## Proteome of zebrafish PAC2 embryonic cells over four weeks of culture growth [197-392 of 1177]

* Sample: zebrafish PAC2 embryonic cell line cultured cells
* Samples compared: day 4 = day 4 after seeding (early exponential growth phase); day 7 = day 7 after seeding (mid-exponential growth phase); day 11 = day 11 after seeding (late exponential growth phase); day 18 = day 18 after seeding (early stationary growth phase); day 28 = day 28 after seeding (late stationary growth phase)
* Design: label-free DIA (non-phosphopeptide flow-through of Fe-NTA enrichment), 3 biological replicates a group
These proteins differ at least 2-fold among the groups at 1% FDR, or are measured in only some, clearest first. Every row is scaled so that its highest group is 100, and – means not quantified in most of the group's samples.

Gene or accession,Protein,day 4,day 7,day 11,day 18,day 28
prrx1b,Paired mesoderm homeobox protein 1b isoform X1,30,37,69,100,96
pes,Pescadillo,100,94,49,33,30
p3h1,procollagen-proline 3-dioxygenase,26,30,42,91,100
A0A8M2BLZ1,,100,49,10,–,–
hmbsa,Porphobilinogen deaminase,100,88,76,43,32
hk2,Hexokinase-2,100,72,39,26,27
thnsl2,Threonine synthase-like 2,39,30,39,83,100
ptgr2,Prostaglandin reductase 2,31,29,38,78,100
ENSBTAP00000021497,,100,43,18,21,31
ggh,folate gamma-glutamyl hydrolase,25,21,30,63,100
adamtsl4,Thrombospondin type-1 domain-containing protein 4,25,26,36,79,100
grhpra,Glyoxylate reductase/hydroxypyruvate reductase,25,24,37,68,100
plxna4,Plexin-A4,100,66,25,28,39
acsl4a,long-chain-fatty-acid--CoA ligase,65,100,68,28,28
A0A8M6Z206,,100,60,16,15,23
zgc:110782,Uncharacterized protein LOC541358,95,100,70,34,29
rad51,DNA repair protein RAD51 homolog,100,79,–,13,21
fasn,Fatty acid synthase,100,92,76,48,33
A0A8M6Z1D1,,79,100,32,15,15
ror1,Inactive tyrosine-protein kinase transmembrane receptor ROR1,33,34,47,78,100
fads2,Acyl-CoA 6-desaturase,45,100,62,21,29
kpnb3,Importin-5,100,90,69,36,31
tns2a,Tensin-2 isoform X3,24,37,42,63,100
pdlim5b,PDZ and LIM domain protein 5b isoform 2,100,93,85,60,31
appl1,DCC-interacting protein 13-alpha,28,30,54,84,100
asf1bb,Histone chaperone asf1b-B,100,80,65,34,17
A0A8M9QL68,,30,40,55,85,100
pygb,"Alpha-1,4 glucan phosphorylase",37,38,55,86,100
ebp,"3-beta-hydroxysteroid-Delta(8), Delta(7)-isomerase",100,76,67,50,25
add3a,Adducin 3 (gamma) a,34,35,47,84,100
dpysl3,Dihydropyrimidinase-related protein 3,23,26,33,66,100
adkb,Adenosine kinase,100,87,42,23,30
kyat1,Kynurenine aminotransferase 1,37,37,66,99,100
si:dkey-28b4.8,Calcium-transporting ATPase,36,33,54,87,100
si:ch73-61d6.3,Occludin,22,22,42,79,100
stmn1a,Stathmin,95,100,82,26,21
zpr1,Zinc finger protein ZPR1,100,94,64,38,35
aldh9a1a,4-trimethylaminobutyraldehyde dehydrogenase A,28,28,55,87,100
prmt7,Protein arginine N-methyltransferase 7,100,90,52,31,31
h6pd,GDH/6PGL endoplasmic bifunctional protein,37,35,59,89,100
AK6,Adenylate kinase isoenzyme 6,100,99,50,31,31
kif11,Kinesin family member 11,100,98,41,37,11
ENSBTAP00000002914,,100,52,21,12,13
lect2.2,Leukocyte cell-derived chemotaxin-2,25,20,50,84,100
rb1,Retinoblastoma-associated protein,100,94,43,24,23
glyctk,Glycerate kinase,38,28,48,84,100
ppp4r3b,Serine/threonine-protein phosphatase 4 regulatory subunit 3,100,89,60,37,31
entpd1,Ectonucleoside triphosphate diphosphohydrolase 1,20,38,61,87,100
oplah,5-oxoprolinase,31,35,49,79,100
ass1,Argininosuccinate synthase,37,31,46,77,100
A0A8M9QF30,,37,40,57,97,100
hpf1,Histone PARylation factor 1,100,86,70,41,24
ppid,Peptidyl-prolyl cis-trans isomerase D,100,93,70,44,33
coq10b,"Coenzyme Q-binding protein COQ10 homolog B, mitochondrial",27,18,27,69,100
chd3,Chromodomain-helicase-DNA-binding protein 3 isoform X3,19,29,52,100,92
hpdb,4-hydroxyphenylpyruvate dioxygenase,–,–,–,18,100
idi1,isopentenyl-diphosphate Delta-isomerase,94,100,68,29,22
krt18,"Keratin, type I cytoskeletal 18",37,37,53,93,100
hpdl,4-hydroxyphenylpyruvate dioxygenase,100,83,48,16,22
acot7,palmitoyl-CoA hydrolase,100,71,47,35,28
ntmt1,N-terminal Xaa-Pro-Lys N-methyltransferase 1,100,74,38,28,27
ppdpfb,Pancreatic progenitor cell differentiation and proliferation factor B,16,45,58,100,80
A0A8M9PD17,,28,37,57,100,99
gemin5,Gem-associated protein 5 isoform X2,94,100,64,36,32
samhd1,Deoxynucleoside triphosphate triphosphohydrolase SAMHD1,100,87,65,42,26
agla,Glycogen debranching enzyme,38,38,67,96,100
hmox1a,Heme oxygenase,20,28,64,67,100
chdh,Choline dehydrogenase,43,37,57,81,100
A0A8M3AQ00,,34,37,51,76,100
nupr1b,Nuclear protein 1b,16,29,100,61,74
stat1a,Signal transducer and activator of transcription,31,47,73,77,100
otc,ornithine carbamoyltransferase,100,76,48,26,23
dkk2,Dickkopf-related protein 2 precursor,96,100,67,33,13
ENSBTAP00000026534,,68,28,14,78,100
ENSBTAP00000018574,,100,47,22,25,31
akt1s1,AKT1 substrate 1 (proline-rich),38,37,70,97,100
A0A8M3BAJ1,,100,88,45,34,32
pold2,DNA polymerase delta subunit 2,93,100,78,42,28
si:ch211-140m22.7,"ATP synthase peripheral stalk subunit F6, mitochondrial",31,37,61,100,100
kntc1,Kinetochore-associated protein 1 isoform X2,97,100,94,45,35
cd151,Tetraspanin,78,100,47,27,40
fstb,Follistatin b isoform 2 precursor,100,81,28,41,44
lrp1ab,Low-density lipoprotein receptor-related protein 1 isoform X1,38,43,60,100,98
prkcab,Protein kinase C,36,39,67,100,86
mvk,Mevalonate kinase,100,84,62,43,28
si:dkey-240h12.4,Death-associated protein kinase 2,28,32,42,70,100
suz12a,Polycomb protein suz12-A,100,92,37,23,21
ankrd44,Serine/threonine-protein phosphatase 6 regulatory ankyrin repeat subunit B isoform X2,37,36,63,100,94
hsd17b7,3-keto-steroid reductase/17-beta-hydroxysteroid dehydrogenase 7,96,100,93,45,26
col6a1,"Collagen, type VI, alpha 1",21,18,40,88,100
plekhs1.3,Uncharacterized protein LOC557029,–,23,40,54,100
si:ch211-222l21.1,Prothymosin alpha,26,90,100,20,12
dhfr,dihydrofolate reductase,80,100,65,42,29
rangap1b,Ran GTPase-activating protein 1,86,100,74,45,34
adgre5b.2,Adhesion G protein-coupled receptor E5,29,29,40,75,100
gne,Bifunctional UDP-N-acetylglucosamine 2-epimerase/N-acetylmannosamine kinase,100,87,45,34,39
gins4,DNA replication complex GINS protein SLD5,100,87,82,24,21
pold1,DNA polymerase,100,98,69,34,28
ccl44,Chemokine (C-C motif) ligand 44,30,41,66,100,88
racgap1,Rac GTPase-activating protein 1,100,97,49,26,46
esyt1b,Extended synaptotagmin-1 isoform X1,42,40,63,100,100
sirt2,NAD-dependent protein deacetylase,39,36,64,100,97
serpine1,Plasminogen activator inhibitor 1,100,50,20,26,37
arsh,Arylsulfatase D isoform X1,38,38,51,84,100
kif22,Kinesin-like protein KIF22,89,100,38,28,25
si:ch211-31o18.2,Novel protein,30,29,46,72,100
anxa3b,Annexin,30,32,50,76,100
lrwd1,Leucine-rich repeat and WD repeat-containing protein 1,89,100,80,37,30
nectin1b,Nectin 1b,32,43,64,87,100
si:ch211-74m13.1,Intercellular adhesion molecule 1 isoform X2,28,40,56,70,100
ENSBTAP00000006167,,100,55,28,40,52
hat1,Histone acetyltransferase type B catalytic subunit,97,100,84,52,34
ankrd52,Serine/threonine-protein phosphatase 6 regulatory ankyrin repeat subunit C,100,94,68,32,28
A0A8M3AVC6,,100,79,57,33,30
map2,Microtubule-associated protein,19,21,36,86,100
ppm1g,Protein phosphatase 1G,100,100,73,45,38
acaca,acetyl-CoA carboxylase,85,100,91,48,39
ak4,"Adenylate kinase 4, mitochondrial",30,25,60,77,100
abcf2a,ATP-binding cassette sub-family F member 2,100,88,45,36,42
acsbg2,Long-chain-fatty-acid--CoA ligase ACSBG2,63,100,34,14,35
nasp,Nuclear autoantigenic sperm protein,100,88,83,32,24
scrn2,Secernin-2,41,42,60,92,100
gpc5c,Glypican-5 isoform X1,36,47,62,74,100
cox4i2,Cytochrome c oxidase subunit 4,–,–,14,66,100
pdcd4b,Programmed cell death protein 4,–,16,100,61,59
gstt1a,glutathione transferase,32,39,71,99,100
A0A8M6Z298,,67,100,60,27,24
mad2l1,Mitotic spindle assembly checkpoint protein MAD2A,100,81,26,–,–
ntn1a,Netrin-1,100,84,36,20,24
cbr1,carbonyl reductase (NADPH),47,36,54,87,100
tmem175,Endosomal/lysosomal proton channel TMEM175,38,24,40,70,100
chtf18,Chromosome transmission fidelity protein 18 homolog,99,100,79,42,32
aldh3a2b,Aldehyde dehydrogenase,42,40,70,99,100
ENSBTAP00000009019,,100,50,35,45,40
slbp,Histone RNA hairpin-binding protein isoform 1,100,80,34,19,–
acox3,Acyl-coenzyme A oxidase,100,93,65,36,46
rbp4,Plasma retinol-binding protein II,100,9,31,75,76
nap1l1,Nucleosome assembly protein 1-like 1 isoform X1,100,97,67,46,37
b3glcta,Beta-3-glucosyltransferase a,29,33,47,88,100
mvd,Diphosphomevalonate decarboxylase,100,77,75,53,27
serpine2,Glia-derived nexin precursor,100,51,46,28,30
pter,N-acetyltaurine hydrolase,45,36,53,82,100
dnase2,Deoxyribonuclease-2-alpha,30,35,42,86,100
ENSBTAP00000050256,,100,51,25,23,33
rgn,Regucalcin,34,33,54,74,100
ctsa,Carboxypeptidase,35,31,36,70,100
raly,RALY heterogeneous nuclear ribonucleoprotein,–,13,21,76,100
tbxas1,Thromboxane-A synthase,37,28,44,83,100
map1lc3a,Microtubule-associated protein 1 light chain 3 alpha,29,23,60,100,68
hspa12b,HSPA12B,37,35,51,83,100
rpz5,Rapunzel 5,28,20,37,89,100
wu:fc17e06,Transmembrane protein 263-B-like,30,33,60,100,89
ENSBTAP00000018701,,100,56,29,43,55
uap1,UDP-N-acetylhexosamine pyrophosphorylase,100,89,63,46,40
A0A8M3AP85,,35,44,58,93,100
coa7,Cytochrome c oxidase assembly factor 7,68,100,68,27,21
stag1a,Cohesin subunit SA,28,36,61,100,99
gstz1,Maleylacetoacetate isomerase,28,27,44,67,100
cdkal1,Threonylcarbamoyladenosine tRNA methylthiotransferase,100,93,52,34,41
mdp1,Magnesium-dependent phosphatase 1,100,87,34,21,30
kif20ba,Kinesin-like protein KIF20B isoform X1,100,86,55,27,28
A0A8M9PW23,,31,34,57,88,100
eef2k,Eukaryotic elongation factor 2 kinase,31,43,65,95,100
add1,Alpha-adducin,39,48,55,82,100
psme3,Proteasome activator complex subunit 3,100,100,85,42,32
dhcr7,7-dehydrocholesterol reductase,100,85,79,51,37
nucks1a,Nuclear casein kinase and cyclin-dependent kinase substrate 1,30,40,91,97,100
aldh2.1,aldehyde dehydrogenase (NAD(+)),30,28,42,81,100
A0A8M3AWF9,,71,100,46,33,18
them6,Protein THEM6,100,71,67,32,23
A0A8M9PIJ0,,100,85,60,47,30
creg2,Cellular repressor of E1A-stimulated genes 2,14,17,26,73,100
scarb2b,Lysosome membrane protein 2 isoform X1,96,100,62,30,36
pcyox1,Prenylcysteine oxidase 1,38,44,59,88,100
gulp1,PTB domain-containing engulfment adapter protein 1,42,50,74,96,100
fen1,Flap endonuclease 1,77,100,80,32,27
ube2g1a,Ubiquitin-conjugating enzyme E2 G1,100,88,56,33,44
tpd52l2b,Tpd52 like 2b isoform X10,31,42,59,81,100
slc1a3a,Amino acid transporter,96,100,63,36,46
gfm1,"Elongation factor G, mitochondrial",100,94,55,39,48
si:ch211-225b11.1,Transporter,30,32,100,94,78
dhcr24,Delta(24)-sterol reductase,100,96,98,61,36
tmt1a.1,Methyltransferase like 7A,43,33,54,86,100
vat1,Synaptic vesicle membrane protein VAT-1 homolog,35,33,46,82,100
eno1a,phosphopyruvate hydratase,47,35,47,74,100
bud23,18S rRNA (guanine-N(7))-methyltransferase,100,98,60,40,40
si:ch211-71n6.4,Carboxylic ester hydrolase,40,40,51,85,100
ssuh2.2,"Ssu-2 homolog, tandem duplicate 2",37,43,67,76,100
ppt1,Palmitoyl-protein thioesterase 1,30,34,72,100,92
gpx7,Glutathione peroxidase,37,35,66,97,100
ccn2a,CCN family member 2,100,32,12,20,16
mindy3,Ubiquitin carboxyl-terminal hydrolase MINDY-3,46,41,38,63,100
rrn3,RNA polymerase I-specific transcription initiation factor RRN3,100,76,48,30,35
ncapg2,Condensin-2 complex subunit G2,100,64,54,16,13
sh3bgrl,SH3 domain-binding glutamic acid-rich-like protein,35,45,54,69,100
hs2st1b,Heparan sulfate 2-O-sulfotransferase 1,35,36,57,86,100